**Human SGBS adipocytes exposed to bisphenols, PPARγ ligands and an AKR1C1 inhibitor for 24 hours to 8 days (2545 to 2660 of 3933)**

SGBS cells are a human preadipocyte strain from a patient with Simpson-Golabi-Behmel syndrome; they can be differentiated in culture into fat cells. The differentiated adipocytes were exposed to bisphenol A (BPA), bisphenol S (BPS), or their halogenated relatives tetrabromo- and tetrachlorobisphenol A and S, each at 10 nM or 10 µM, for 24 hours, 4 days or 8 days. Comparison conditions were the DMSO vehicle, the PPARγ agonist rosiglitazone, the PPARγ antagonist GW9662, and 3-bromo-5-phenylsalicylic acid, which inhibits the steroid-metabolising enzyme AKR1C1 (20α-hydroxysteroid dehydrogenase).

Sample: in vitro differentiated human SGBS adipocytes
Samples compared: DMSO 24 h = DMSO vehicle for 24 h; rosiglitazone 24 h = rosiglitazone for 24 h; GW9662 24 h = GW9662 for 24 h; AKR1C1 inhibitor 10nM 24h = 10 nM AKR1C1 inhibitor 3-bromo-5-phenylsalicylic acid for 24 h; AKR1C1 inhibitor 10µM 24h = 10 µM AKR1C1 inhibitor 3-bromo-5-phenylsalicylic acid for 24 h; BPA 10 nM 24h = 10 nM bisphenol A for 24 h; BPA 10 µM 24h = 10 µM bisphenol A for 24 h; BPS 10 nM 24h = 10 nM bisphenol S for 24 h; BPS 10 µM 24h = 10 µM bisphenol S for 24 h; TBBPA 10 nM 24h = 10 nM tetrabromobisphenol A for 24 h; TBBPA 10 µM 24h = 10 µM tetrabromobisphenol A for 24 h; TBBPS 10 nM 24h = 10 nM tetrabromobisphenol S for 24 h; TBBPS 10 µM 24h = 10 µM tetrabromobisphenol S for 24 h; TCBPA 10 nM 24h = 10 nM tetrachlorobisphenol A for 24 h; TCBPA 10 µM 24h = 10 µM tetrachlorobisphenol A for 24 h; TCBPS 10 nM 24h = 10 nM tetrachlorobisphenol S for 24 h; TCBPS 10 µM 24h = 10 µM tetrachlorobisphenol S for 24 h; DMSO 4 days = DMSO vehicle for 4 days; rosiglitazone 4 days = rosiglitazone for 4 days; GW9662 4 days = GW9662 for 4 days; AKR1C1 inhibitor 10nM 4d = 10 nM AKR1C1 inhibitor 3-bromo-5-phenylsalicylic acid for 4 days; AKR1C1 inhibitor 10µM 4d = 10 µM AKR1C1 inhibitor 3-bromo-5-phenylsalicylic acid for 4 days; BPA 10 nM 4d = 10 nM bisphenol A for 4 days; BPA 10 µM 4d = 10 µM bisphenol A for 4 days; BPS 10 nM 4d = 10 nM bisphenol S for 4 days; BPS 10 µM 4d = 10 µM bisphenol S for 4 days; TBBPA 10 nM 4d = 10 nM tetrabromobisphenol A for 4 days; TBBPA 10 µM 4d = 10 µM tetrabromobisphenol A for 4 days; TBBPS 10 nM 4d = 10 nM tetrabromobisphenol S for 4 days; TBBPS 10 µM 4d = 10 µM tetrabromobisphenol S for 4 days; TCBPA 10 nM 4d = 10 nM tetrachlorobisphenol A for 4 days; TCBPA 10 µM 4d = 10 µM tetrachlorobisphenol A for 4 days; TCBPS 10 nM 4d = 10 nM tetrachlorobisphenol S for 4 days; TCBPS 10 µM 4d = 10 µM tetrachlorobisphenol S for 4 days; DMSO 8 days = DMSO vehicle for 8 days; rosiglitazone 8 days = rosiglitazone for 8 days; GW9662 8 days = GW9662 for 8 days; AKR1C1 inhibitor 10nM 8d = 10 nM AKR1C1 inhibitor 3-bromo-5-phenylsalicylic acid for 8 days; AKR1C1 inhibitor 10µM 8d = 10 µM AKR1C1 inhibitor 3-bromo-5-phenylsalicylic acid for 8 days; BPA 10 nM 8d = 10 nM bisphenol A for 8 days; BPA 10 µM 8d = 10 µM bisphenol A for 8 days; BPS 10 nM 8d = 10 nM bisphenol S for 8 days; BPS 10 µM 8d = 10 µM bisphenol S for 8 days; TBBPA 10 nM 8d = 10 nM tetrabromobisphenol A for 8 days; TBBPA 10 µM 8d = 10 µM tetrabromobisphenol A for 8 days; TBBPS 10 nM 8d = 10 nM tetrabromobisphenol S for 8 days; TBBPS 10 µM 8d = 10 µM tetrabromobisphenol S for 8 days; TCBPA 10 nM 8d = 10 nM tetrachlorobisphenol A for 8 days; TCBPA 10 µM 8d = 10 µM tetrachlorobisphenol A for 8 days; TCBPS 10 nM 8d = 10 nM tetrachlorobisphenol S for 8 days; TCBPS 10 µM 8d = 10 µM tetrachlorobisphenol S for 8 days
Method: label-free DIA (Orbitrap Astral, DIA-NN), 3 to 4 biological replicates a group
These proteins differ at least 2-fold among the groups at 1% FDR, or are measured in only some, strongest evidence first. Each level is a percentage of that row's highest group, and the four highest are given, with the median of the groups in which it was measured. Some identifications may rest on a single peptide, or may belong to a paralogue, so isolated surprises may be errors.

| symbol | protein id | description | levels |
| --- | --- | --- | --- |
| TSPAN31 | Q12999 | Tetraspanin-31 | BPA 10 µM 4d (100), GW9662 24 h (99), BPA 10 µM 24h (94), DMSO 4 days (90), median of 51 (71) |
| UBE2B | P63146 | Ubiquitin-conjugating enzyme E2 B | BPS 10 µM 24h (100), GW9662 24 h (100), BPA 10 nM 24h (97), TBBPA 10 nM 24h (92), median of 51 (53) |
| SC5D | O75845 | Lathosterol oxidase | TBBPS 10 µM 8d (100), TCBPS 10 µM 8d (96), TCBPS 10 µM 4d (89), TBBPS 10 µM 4d (86), median of 51 (62) |
| SLC4A7 | Q9Y6M7 | Sodium bicarbonate cotransporter 3 | BPA 10 µM 24h (100), BPS 10 µM 24h (97), BPA 10 nM 24h (96), TCBPA 10 µM 24h (95), median of 51 (73) |
| HEBP2 | Q9Y5Z4 | Heme-binding protein 2 | TCBPA 10 nM 4d (100), TBBPS 10 µM 8d (88), TCBPS 10 µM 8d (82), BPA 10 nM 4d (65), median of 51 (40) |
| SMAD3 | P84022 | Mothers against decapentaplegic homolog 3 | TBBPA 10 µM 8d (100), DMSO 8 days (87), BPA 10 nM 8d (84), BPA 10 µM 8d (84), median of 51 (67) |
| KCNK2 | O95069 | Potassium channel subfamily K member 2 | TCBPA 10 µM 8d (100), AKR1C1 inhibitor 10µM 8d (82), TCBPA 10 µM 4d (79), AKR1C1 inhibitor 10nM 8d (74), median of 29 (51) |
| EBF1 | Q9UH73 | Transcription factor COE1 | BPA 10 µM 8d (100), BPS 10 nM 8d (93), TBBPS 10 nM 4d (90), BPA 10 nM 4d (90), median of 51 (74) |
| SRSF9 | Q13242 | Serine/arginine-rich splicing factor 9 | AKR1C1 inhibitor 10µM 24h (100), AKR1C1 inhibitor 10nM 24h (98), TCBPS 10 µM 24h (96), BPS 10 nM 24h (96), median of 51 (67) |
| SLCO4C1 | Q6ZQN7 | Solute carrier organic anion transporter family member 4C1 | rosiglitazone 8 days (100), TBBPS 10 µM 8d (97), BPA 10 µM 4d (94), DMSO 8 days (93), median of 48 (74) |
| CISD3 | P0C7P0 | CDGSH iron-sulfur domain-containing protein 3, mitochondrial | rosiglitazone 8 days (100), TCBPS 10 µM 8d (90), TBBPS 10 µM 8d (73), GW9662 8 days (73), median of 51 (56) |
| AZGP1 | P25311 | Zinc-alpha-2-glycoprotein | BPA 10 nM 8d (100), TCBPS 10 nM 8d (97), TBBPS 10 nM 8d (92), TCBPA 10 nM 8d (90), median of 51 (56) |
| NUCB2 | P80303 | Nucleobindin-2 | TBBPA 10 µM 8d (100), TBBPA 10 µM 4d (47), TCBPA 10 µM 4d (37), TCBPA 10 µM 8d (37), median of 51 (22) |
| IFT25 | Q9Y547 | Intraflagellar transport protein 25 homolog | rosiglitazone 8 days (100), DMSO 8 days (98), rosiglitazone 24 h (96), DMSO 24 h (86), median of 51 (48) |
| RSF1 | Q96T23 | Remodeling and spacing factor 1 | AKR1C1 inhibitor 10nM 24h (100), AKR1C1 inhibitor 10µM 24h (95), TCBPA 10 µM 4d (47), BPS 10 nM 24h (45), median of 47 (26) |
| TMEM41A | Q96HV5 | Transmembrane protein 41A | TBBPA 10 µM 8d (100), TCBPA 10 µM 8d (87), TBBPA 10 µM 4d (79), TCBPA 10 µM 4d (77), median of 51 (56) |
| VPS28 | Q9UK41 | Vacuolar protein sorting-associated protein 28 homolog | TBBPA 10 µM 8d (100), TBBPA 10 µM 4d (95), DMSO 4 days (83), TCBPA 10 µM 4d (83), median of 51 (64) |
| CTSF | Q9UBX1 | Cathepsin F | GW9662 8 days (100), AKR1C1 inhibitor 10µM 8d (96), AKR1C1 inhibitor 10nM 8d (94), GW9662 4 days (94), median of 51 (62) |
| TLCD4 | Q96MV1 | TLC domain-containing protein 4 | TBBPS 10 µM 8d (100), AKR1C1 inhibitor 10µM 8d (97), BPA 10 µM 8d (91), BPS 10 µM 8d (88), median of 51 (58) |
| HMGA2 | P52926 | High mobility group protein HMGI-C | TBBPA 10 µM 8d (100), TCBPA 10 µM 8d (84), TCBPA 10 nM 24h (76), TBBPA 10 µM 4d (75), median of 51 (58) |
| KIAA0513 | O60268 | Uncharacterized protein KIAA0513 | BPA 10 µM 8d (100), AKR1C1 inhibitor 10µM 8d (95), TBBPS 10 nM 8d (95), TCBPA 10 nM 8d (94), median of 51 (75) |
| TM7SF2 | O76062 | Delta(14)-sterol reductase TM7SF2 | rosiglitazone 8 days (100), TBBPS 10 µM 8d (94), TBBPS 10 µM 4d (84), TCBPS 10 µM 8d (81), median of 51 (63) |
| GLYCTK | Q8IVS8 | Glycerate kinase | rosiglitazone 8 days (100), DMSO 8 days (89), AKR1C1 inhibitor 10nM 8d (82), AKR1C1 inhibitor 10µM 8d (82), median of 51 (67) |
| KCTD2 | Q14681 | BTB/POZ domain-containing protein KCTD2 | rosiglitazone 24 h (100), BPS 10 nM 24h (85), BPA 10 nM 24h (82), DMSO 24 h (78), median of 50 (44) |
| SH3BGRL | O75368 | Adapter SH3BGRL | TCBPA 10 nM 8d (100), TCBPS 10 nM 8d (98), BPS 10 nM 8d (98), BPA 10 nM 8d (95), median of 51 (68) |
| FBXO4 | Q9UKT5 | F-box only protein 4 | TBBPA 10 µM 8d (100), TCBPA 10 µM 8d (89), DMSO 8 days (73), TBBPA 10 µM 4d (71), median of 51 (57) |
| SLC39A7 | Q92504 | Zinc transporter SLC39A7 | rosiglitazone 24 h (100), rosiglitazone 8 days (92), DMSO 24 h (91), GW9662 24 h (82), median of 51 (44) |
| JMJD7 | P0C870 | Bifunctional peptidase and (3S)-lysyl hydroxylase JMJD7 | TBBPS 10 µM 8d (100), BPS 10 µM 8d (92), TCBPS 10 µM 8d (92), rosiglitazone 8 days (89), median of 51 (67) |
| NCBP3 | Q53F19 | Nuclear cap-binding protein subunit 3 | AKR1C1 inhibitor 10µM 24h (100), AKR1C1 inhibitor 10nM 24h (92), rosiglitazone 24 h (74), DMSO 24 h (72), median of 51 (49) |
| CDKL5 | O76039 | Cyclin-dependent kinase-like 5 | TCBPS 10 µM 8d (100), TBBPS 10 nM 24h (91), AKR1C1 inhibitor 10µM 8d (89), TCBPS 10 µM 4d (83), median of 51 (50) |
| DRAM2 | Q6UX65 | DNA damage-regulated autophagy modulator protein 2 | BPA 10 µM 24h (100), BPS 10 nM 24h (96), rosiglitazone 24 h (94), BPS 10 µM 24h (94), median of 51 (62) |
| FAAP100 | Q0VG06 | Fanconi anemia core complex-associated protein 100 | TCBPA 10 µM 24h (100), TCBPS 10 µM 4d (95), rosiglitazone 8 days (92), DMSO 24 h (89), median of 51 (61) |
| EPS15 | P42566 | Epidermal growth factor receptor substrate 15 | BPA 10 nM 4d (100), TBBPA 10 nM 4d (89), DMSO 4 days (88), TCBPA 10 nM 4d (87), median of 51 (65) |
| RAB17 | Q9H0T7 | Ras-related protein Rab-17 | DMSO 24 h (100), rosiglitazone 24 h (45), GW9662 24 h (37), BPA 10 nM 24h (23), median of 18 (11) |
| SMDT1 | Q9H4I9 | Essential MCU regulator, mitochondrial | AKR1C1 inhibitor 10µM 8d (100), TCBPA 10 µM 8d (100), TCBPA 10 µM 4d (93), TBBPS 10 µM 8d (88), median of 51 (60) |
| CA3 | P07451 | Carbonic anhydrase 3 | AKR1C1 inhibitor 10µM 24h (100), TCBPS 10 µM 24h (94), AKR1C1 inhibitor 10nM 24h (94), TBBPS 10 nM 4d (93), median of 51 (77) |
| TMEM218 | A2RU14 | Transmembrane protein 218 | rosiglitazone 4 days (100), TBBPS 10 µM 8d (96), TCBPS 10 µM 8d (89), TCBPS 10 µM 4d (86), median of 51 (55) |
| FAHD1 | Q6P587 | Oxaloacetate tautomerase FAHD1, mitochondrial | TBBPA 10 µM 8d (100), TBBPS 10 µM 8d (85), TCBPA 10 µM 8d (83), BPS 10 µM 8d (83), median of 51 (65) |
| SLC37A4 | O43826 | Glucose-6-phosphate exchanger SLC37A4 | TBBPA 10 µM 8d (100), TCBPS 10 µM 8d (72), TCBPA 10 µM 8d (70), TCBPA 10 µM 4d (70), median of 51 (59) |
| PTRH1 | Q86Y79 | Peptidyl-tRNA hydrolase | rosiglitazone 8 days (100), DMSO 24 h (96), rosiglitazone 4 days (85), GW9662 24 h (84), median of 51 (65) |
| FMC1 | Q96HJ9 | Protein FMC1 homolog | TCBPA 10 µM 8d (100), TCBPS 10 µM 8d (98), AKR1C1 inhibitor 10µM 8d (98), TCBPA 10 µM 4d (95), median of 51 (74) |
| KNOP1 | Q1ED39 | Lysine-rich nucleolar protein 1 | DMSO 24 h (100), rosiglitazone 24 h (97), TCBPA 10 µM 24h (88), GW9662 24 h (84), median of 51 (53) |
| TXN | P10599 | Thioredoxin | TBBPA 10 µM 8d (100), TCBPA 10 nM 4d (67), TCBPA 10 µM 4d (61), TBBPA 10 µM 4d (60), median of 51 (42) |
| LDB1 | Q86U70 | LIM domain-binding protein 1 | AKR1C1 inhibitor 10nM 8d (100), BPA 10 nM 8d (100), TCBPS 10 nM 4d (98), BPS 10 nM 8d (97), median of 50 (71) |
| TTI2 | Q6NXR4 | TELO2-interacting protein 2 | rosiglitazone 8 days (100), GW9662 24 h (99), rosiglitazone 24 h (96), BPA 10 nM 24h (93), median of 51 (77) |
| KCTD5 | Q9NXV2 | BTB/POZ domain-containing protein KCTD5 | rosiglitazone 24 h (100), TBBPS 10 µM 24h (91), TBBPA 10 µM 8d (89), BPA 10 µM 24h (87), median of 51 (55) |
| ZC2HC1A | Q96GY0 | Zinc finger C2HC domain-containing protein 1A | TBBPA 10 µM 8d (100), BPA 10 nM 8d (82), AKR1C1 inhibitor 10nM 8d (81), TCBPA 10 µM 8d (79), median of 51 (65) |
| RFNG | Q9Y644 | Beta-1,3-N-acetylglucosaminyltransferase radical fringe | DMSO 24 h (100), rosiglitazone 24 h (82), TBBPA 10 µM 24h (80), AKR1C1 inhibitor 10nM 24h (76), median of 51 (55) |
| COMMD3 | Q9UBI1 | COMM domain-containing protein 3 | BPA 10 µM 24h (100), TBBPA 10 nM 24h (80), BPA 10 nM 24h (69), TCBPA 10 nM 24h (67), median of 51 (38) |
| CTDSP1 | Q9GZU7 | Carboxy-terminal domain RNA polymerase II polypeptide A small phosphatase 1 | TBBPA 10 µM 4d (100), TCBPA 10 µM 4d (89), TCBPA 10 µM 8d (87), TBBPA 10 µM 8d (87), median of 51 (73) |
| FZD2 | Q14332 | Frizzled-2 | BPA 10 nM 8d (100), BPA 10 µM 8d (97), BPA 10 µM 24h (88), AKR1C1 inhibitor 10nM 8d (88), median of 51 (63) |
| SELENOS | Q9BQE4 | Selenoprotein S | TBBPA 10 µM 8d (100), rosiglitazone 24 h (47), TCBPA 10 nM 24h (45), TCBPA 10 µM 8d (45), median of 51 (36) |
| GHR | P10912 | Growth hormone receptor | TBBPS 10 µM 8d (100), AKR1C1 inhibitor 10µM 8d (93), TCBPS 10 µM 8d (90), TBBPS 10 nM 8d (85), median of 51 (66) |
| SLC2A13 | Q96QE2 | Proton myo-inositol cotransporter | DMSO 24 h (100), rosiglitazone 24 h (91), BPA 10 µM 24h (83), GW9662 24 h (82), median of 51 (65) |
| AP1AR | Q63HQ0 | AP-1 complex-associated regulatory protein | TBBPA 10 µM 4d (100), TBBPA 10 µM 8d (97), TCBPA 10 µM 8d (90), BPA 10 nM 24h (65), median of 42 (33) |
| FAM241A | Q8N8J7 | Uncharacterized protein FAM241A | rosiglitazone 8 days (100), TBBPS 10 µM 8d (86), TBBPA 10 nM 4d (68), DMSO 4 days (65), median of 51 (48) |
| ITPR3 | Q14573 | Inositol 1,4,5-trisphosphate-gated calcium channel ITPR3 | TBBPA 10 µM 8d (100), TCBPA 10 µM 8d (83), TBBPA 10 µM 4d (77), TCBPA 10 µM 4d (72), median of 51 (57) |
| IFFO1 | Q0D2I5 | Non-homologous end joining factor IFFO1 | AKR1C1 inhibitor 10nM 8d (100), TCBPS 10 nM 4d (91), TCBPS 10 nM 8d (90), BPS 10 nM 8d (88), median of 51 (57) |
| PKD2 | Q13563 | Polycystin-2 | TBBPA 10 µM 8d (100), TCBPA 10 µM 8d (78), GW9662 8 days (74), BPA 10 nM 8d (74), median of 51 (65) |
| COQ9 | O75208 | Ubiquinone biosynthesis protein COQ9, mitochondrial | TBBPA 10 nM 4d (100), TCBPA 10 nM 4d (92), GW9662 4 days (88), TCBPA 10 µM 4d (87), median of 51 (57) |
| STRBP | Q96SI9 | Spermatid perinuclear RNA-binding protein | DMSO 24 h (100), AKR1C1 inhibitor 10nM 24h (76), TBBPS 10 µM 24h (74), BPA 10 µM 24h (71), median of 51 (54) |
| SCGB1D1 | O95968 | Secretoglobin family 1D member 1 | TCBPA 10 nM 4d (100), TCBPA 10 µM 4d (94), BPS 10 nM 4d (35) |
| SP3 | Q02447 | Transcription factor Sp3 | GW9662 24 h (100), TBBPS 10 nM 24h (83), TCBPS 10 nM 24h (82), DMSO 8 days (81), median of 51 (51) |
| TRMT2B | Q96GJ1 | tRNA (uracil-5-)-methyltransferase homolog B | rosiglitazone 8 days (100), TBBPS 10 µM 8d (90), TBBPS 10 µM 4d (83), TBBPA 10 µM 24h (75), median of 51 (57) |
| ENOPH1 | Q9UHY7 | Enolase-phosphatase E1 | TBBPA 10 µM 8d (100), TCBPS 10 nM 8d (82), TCBPA 10 µM 8d (82), BPS 10 nM 8d (81), median of 51 (66) |
| SMG7 | Q92540 | Nonsense-mediated mRNA decay factor SMG7 | TBBPS 10 µM 4d (100), rosiglitazone 24 h (97), BPS 10 µM 4d (97), TCBPA 10 µM 24h (95), median of 51 (78) |
| PPAN | Q9NQ55 | Suppressor of SWI4 1 homolog | AKR1C1 inhibitor 10µM 24h (100), AKR1C1 inhibitor 10nM 24h (93), DMSO 24 h (58), rosiglitazone 4 days (53), median of 51 (40) |
| PLEKHM1 | Q9Y4G2 | Pleckstrin homology domain-containing family M member 1 | BPA 10 nM 4d (100), BPS 10 nM 8d (99), TBBPS 10 nM 8d (99), AKR1C1 inhibitor 10nM 8d (97), median of 51 (80) |
| ARRDC1 | Q8N5I2 | Arrestin domain-containing protein 1 | TBBPA 10 µM 8d (100), AKR1C1 inhibitor 10nM 8d (82), BPA 10 nM 8d (81), TCBPS 10 nM 8d (74), median of 51 (57) |
| SPIRE1 | Q08AE8 | Protein spire homolog 1 | TBBPA 10 µM 8d (100), TCBPA 10 µM 8d (76), TBBPA 10 µM 4d (62), BPS 10 nM 8d (58), median of 51 (50) |
| RPL24 | P83731 | Large ribosomal subunit protein eL24 | BPS 10 µM 24h (100), TBBPS 10 µM 4d (100), TCBPA 10 nM 24h (99), BPS 10 µM 4d (96), median of 51 (84) |
| PPP1R11 | O60927 | E3 ubiquitin-protein ligase PPP1R11 | TBBPA 10 µM 4d (100), TCBPA 10 nM 24h (95), TBBPA 10 nM 24h (95), GW9662 24 h (94), median of 51 (71) |
| ZCRB1 | Q8TBF4 | Zinc finger CCHC-type and RNA-binding motif-containing protein 1 | DMSO 24 h (100), TCBPS 10 nM 24h (93), GW9662 24 h (93), BPA 10 nM 24h (80), median of 51 (52) |
| SYBU | Q9NX95 | Syntabulin | AKR1C1 inhibitor 10nM 4d (100), AKR1C1 inhibitor 10nM 8d (94), TCBPA 10 nM 8d (92), BPS 10 nM 8d (89), median of 50 (65) |
| POLR1E | Q9GZS1 | DNA-directed RNA polymerase I subunit RPA49 | rosiglitazone 24 h (100), DMSO 24 h (97), BPS 10 µM 24h (91), TCBPS 10 µM 24h (90), median of 51 (63) |
| AQP11 | Q8NBQ7 | Aquaporin-11 | AKR1C1 inhibitor 10µM 8d (100), TBBPS 10 µM 8d (85), TCBPS 10 µM 8d (84), TCBPA 10 µM 8d (80), median of 51 (57) |
| ASAH1 | Q13510 | Acid ceramidase | TBBPA 10 µM 8d (100), TBBPS 10 µM 8d (66), rosiglitazone 8 days (65), TCBPS 10 nM 8d (65), median of 51 (52) |
| PAN2 | Q504Q3 | PAN2-PAN3 deadenylation complex catalytic subunit PAN2 | TBBPA 10 µM 4d (100), TBBPA 10 nM 8d (95), BPS 10 nM 8d (92), TCBPS 10 nM 8d (91), median of 51 (74) |
| MRPL57 | Q9BQC6 | Large ribosomal subunit protein mL63 | AKR1C1 inhibitor 10µM 8d (100), TBBPS 10 µM 4d (97), TBBPA 10 nM 8d (95), rosiglitazone 4 days (94), median of 51 (83) |
| HDGFL3 | Q9Y3E1 | Hepatoma-derived growth factor-related protein 3 | TBBPA 10 µM 8d (100), TBBPA 10 µM 4d (75), TCBPA 10 µM 8d (72), BPS 10 µM 24h (72), median of 51 (54) |
| PPP2CA | P67775 | Serine/threonine-protein phosphatase 2A catalytic subunit alpha isoform | DMSO 8 days (100), TCBPS 10 µM 4d (99), TBBPS 10 µM 4d (97), rosiglitazone 8 days (92), median of 51 (78) |
| COQ2 | Q96H96 | 4-hydroxybenzoate polyprenyltransferase, mitochondrial | rosiglitazone 8 days (100), DMSO 24 h (94), TCBPS 10 µM 4d (92), BPS 10 µM 4d (91), median of 51 (71) |
| SLC25A17 | O43808 | Peroxisomal membrane protein PMP34 | rosiglitazone 8 days (100), rosiglitazone 24 h (86), DMSO 24 h (86), GW9662 24 h (80), median of 51 (65) |
| WDR12 | Q9GZL7 | Ribosome biogenesis protein WDR12 | AKR1C1 inhibitor 10nM 24h (100), AKR1C1 inhibitor 10µM 24h (93), TBBPS 10 µM 24h (59), DMSO 24 h (58), median of 51 (50) |
| DPT | Q07507 | Dermatopontin | AKR1C1 inhibitor 10nM 4d (100), BPA 10 nM 4d (93), BPS 10 nM 8d (90), TBBPA 10 nM 8d (89), median of 51 (65) |
| RFT1 | Q96AA3 | Man(5)GlcNAc(2)-PP-dolichol translocation protein RFT1 | TBBPA 10 µM 8d (100), AKR1C1 inhibitor 10µM 8d (78), AKR1C1 inhibitor 10nM 8d (75), TBBPS 10 µM 8d (75), median of 51 (59) |
| ZDHHC4 | Q9NPG8 | Palmitoyltransferase ZDHHC4 | rosiglitazone 8 days (100), TBBPS 10 µM 8d (89), TCBPS 10 µM 8d (86), DMSO 24 h (84), median of 51 (70) |
| LSAMP | Q13449 | Limbic system-associated membrane protein | AKR1C1 inhibitor 10nM 24h (100), TBBPA 10 µM 8d (95), AKR1C1 inhibitor 10µM 24h (86), BPA 10 nM 8d (85), median of 51 (60) |
| RAP1B | P61224 | Ras-related protein Rap-1b | TBBPA 10 µM 8d (100), rosiglitazone 8 days (85), rosiglitazone 24 h (85), DMSO 8 days (75), median of 51 (64) |
| FCF1 | Q9Y324 | rRNA-processing protein FCF1 homolog | AKR1C1 inhibitor 10µM 24h (100), AKR1C1 inhibitor 10nM 24h (98), rosiglitazone 24 h (75), DMSO 24 h (63), median of 51 (41) |
| WDR74 | Q6RFH5 | WD repeat-containing protein 74 | AKR1C1 inhibitor 10nM 24h (100), AKR1C1 inhibitor 10µM 24h (79), DMSO 24 h (69), BPS 10 µM 24h (60), median of 51 (36) |
| TNC | P24821 | Tenascin | TBBPA 10 µM 8d (100), AKR1C1 inhibitor 10nM 24h (72), AKR1C1 inhibitor 10µM 24h (69), TBBPS 10 nM 24h (68), median of 51 (53) |
| TMEM65 | Q6PI78 | Transmembrane protein 65 | TBBPA 10 µM 8d (100), AKR1C1 inhibitor 10nM 8d (82), TBBPA 10 µM 4d (81), DMSO 4 days (81), median of 51 (68) |
| ALPL | P05186 | Alkaline phosphatase, tissue-nonspecific isozyme | AKR1C1 inhibitor 10nM 24h (100), AKR1C1 inhibitor 10µM 24h (88), TBBPA 10 µM 8d (81), BPS 10 nM 8d (76), median of 51 (47) |
| PSMA5 | P28066 | Proteasome subunit alpha type-5 | BPA 10 nM 8d (100), TCBPA 10 nM 8d (93), DMSO 4 days (89), BPS 10 nM 8d (89), median of 51 (58) |
| TMEM175 | Q9BSA9 | Endosomal/lysosomal proton channel TMEM175 | DMSO 8 days (100), BPA 10 nM 8d (85), BPA 10 µM 4d (85), BPA 10 µM 8d (82), median of 51 (66) |
| UQCC6 | Q69YU5 | Ubiquinol-cytochrome c reductase complex assembly factor 6 | TBBPS 10 µM 4d (100), TBBPS 10 µM 8d (99), TCBPS 10 µM 4d (98), TBBPS 10 nM 4d (74), median of 51 (48) |
| COX16 | Q9P0S2 | Cytochrome c oxidase assembly protein COX16 homolog, mitochondrial | TCBPA 10 µM 4d (100), TCBPA 10 µM 8d (98), GW9662 24 h (95), rosiglitazone 8 days (95), median of 51 (63) |
| DNAJB5 | O75953 | DnaJ homolog subfamily B member 5 | DMSO 8 days (100), GW9662 8 days (95), TBBPS 10 nM 4d (94), TBBPA 10 nM 4d (92), median of 48 (72) |
| CLTB | P09497 | Clathrin light chain B | TCBPS 10 µM 4d (100), BPA 10 nM 24h (91), TCBPS 10 nM 24h (91), BPS 10 µM 24h (85), median of 51 (58) |
| PAM16 | Q9Y3D7 | Mitochondrial import inner membrane translocase subunit TIM16 | DMSO 24 h (100), rosiglitazone 8 days (99), TCBPA 10 µM 8d (97), TBBPA 10 µM 4d (96), median of 51 (76) |
| CDC42EP3 | Q9UKI2 | Cdc42 effector protein 3 | AKR1C1 inhibitor 10nM 24h (100), AKR1C1 inhibitor 10µM 24h (81), BPS 10 nM 24h (80), TCBPS 10 nM 24h (79), median of 51 (59) |
| PXMP2 | Q9NR77 | Peroxisomal membrane protein 2 | TCBPS 10 µM 8d (100), AKR1C1 inhibitor 10µM 8d (100), TBBPS 10 µM 8d (96), AKR1C1 inhibitor 10nM 8d (93), median of 51 (69) |
| TMEM138 | Q9NPI0 | Transmembrane protein 138 | TBBPS 10 µM 24h (100), BPS 10 nM 24h (71), BPA 10 nM 24h (71), AKR1C1 inhibitor 10nM 24h (68), median of 51 (51) |
| RPL26L1 | Q9UNX3 | Ribosomal protein uL24-like | GW9662 24 h (100), BPA 10 µM 4d (93), rosiglitazone 24 h (92), TCBPA 10 µM 24h (82), median of 51 (65) |
| POLR2L | P62875 | DNA-directed RNA polymerases I, II, and III subunit RPABC5 | TCBPS 10 µM 4d (100), TBBPS 10 µM 8d (98), TCBPS 10 µM 8d (83), BPS 10 nM 8d (83), median of 51 (56) |
| RUSC2 | Q8N2Y8 | AP-4 complex accessory subunit RUSC2 | TBBPS 10 µM 4d (100), BPS 10 µM 8d (98), BPS 10 µM 4d (95), TBBPA 10 nM 24h (93), median of 51 (74) |
| SPRY3 | O43610 | Protein sprouty homolog 3 | rosiglitazone 8 days (100), TBBPS 10 µM 8d (85), rosiglitazone 4 days (85), TBBPS 10 µM 4d (83), median of 47 (52) |
| ARL4C | P56559 | ADP-ribosylation factor-like protein 4C | TBBPA 10 µM 8d (100), TCBPA 10 µM 8d (61), TCBPA 10 µM 4d (46), TBBPA 10 µM 4d (36), median of 34 (25) |
| NIPA1 | Q7RTP0 | Magnesium transporter NIPA1 | DMSO 24 h (100), rosiglitazone 24 h (94), GW9662 24 h (89), rosiglitazone 8 days (79), median of 51 (54) |
| DMAC2L | Q99766 | ATP synthase subunit s, mitochondrial | TBBPS 10 µM 8d (100), rosiglitazone 8 days (88), TCBPA 10 µM 8d (76), BPS 10 nM 8d (74), median of 51 (60) |
| DCAF13 | Q9NV06 | DDB1- and CUL4-associated factor 13 | AKR1C1 inhibitor 10nM 24h (100), AKR1C1 inhibitor 10µM 24h (94), TCBPA 10 µM 8d (49), TCBPA 10 µM 4d (48), median of 51 (33) |
| SMIM10L1 | P0DMW3 | Small integral membrane protein 10-like protein 1 | TBBPS 10 µM 24h (100), TBBPS 10 nM 8d (99), AKR1C1 inhibitor 10µM 8d (98), TBBPS 10 µM 8d (96), median of 51 (79) |
| TMEM68 | Q96MH6 | DGAT1/2-independent enzyme synthesizing storage lipids | TBBPA 10 µM 8d (100), AKR1C1 inhibitor 10nM 8d (72), AKR1C1 inhibitor 10µM 8d (72), BPS 10 nM 8d (71), median of 51 (59) |
| IMP4 | Q96G21 | U3 small nucleolar ribonucleoprotein protein IMP4 | AKR1C1 inhibitor 10nM 24h (100), AKR1C1 inhibitor 10µM 24h (87), TBBPA 10 µM 8d (57), TBBPS 10 µM 24h (50), median of 51 (33) |
| MYH11 | P35749 | Myosin-11 | TBBPA 10 µM 8d (100), BPA 10 nM 24h (96), BPS 10 nM 24h (94), TCBPA 10 nM 24h (89), median of 51 (68) |